Lipid profiles of human Huh7 hepatocellular carcinoma cells treated with romidepsin, cabozantinib or both

Huh7 liver cancer cells were left untreated or exposed for 24 h to romidepsin, cabozantinib, or the two together. Romidepsin inhibits class I histone deacetylases (HDAC1 and HDAC2 among them), which changes gene expression. Cabozantinib is a multi-target receptor tyrosine kinase inhibitor acting on MET, VEGFR2 and AXL, among others. Lipids were extracted from whole cell pellets and measured by reversed-phase LC-MS in positive ion mode.

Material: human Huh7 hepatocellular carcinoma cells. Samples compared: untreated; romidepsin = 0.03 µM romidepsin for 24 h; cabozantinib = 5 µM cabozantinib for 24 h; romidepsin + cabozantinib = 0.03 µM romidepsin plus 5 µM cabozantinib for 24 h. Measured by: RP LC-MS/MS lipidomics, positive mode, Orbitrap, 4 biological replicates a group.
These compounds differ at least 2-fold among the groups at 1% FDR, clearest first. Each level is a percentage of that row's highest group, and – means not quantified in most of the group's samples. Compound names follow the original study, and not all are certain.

Compound	untreated	romidepsin	cabozantinib	romidepsin + cabozantinib
Hex3Cer 18:1;O2/16:0	<1	100	2	99
TG 18:1_22:6_22:6	12	26	48	100
HexCer 18:0;O2/16:0	55	19	100	28
LPC 20:0	23	51	63	100
HexCer 18:0;O2/22:0	78	27	100	26
LPC 22:3	29	52	67	100
TG 18:1_17:1_22:6	33	37	78	100
TG 16:1_16:1_18:2	100	28	85	54
SM 38:4;O2	72	48	100	65
LPE 16:0	44	71	55	100

A trihexosylceramide, Hex3Cer 18:1;O2/16:0, is barely seen without romidepsin but reaches similar high levels in both romidepsin-containing groups. Lysophosphatidylcholines (LPC 20:0, LPC 22:3) and LPE 16:0 peak with the combination, in line with romidepsin and cabozantinib each raising lysophospholipids. Triglycerides carrying 22:6 chains rise with cabozantinib and rise further with the combination, while two saturated-base hexosylceramides are highest with cabozantinib alone and low in both romidepsin-containing groups.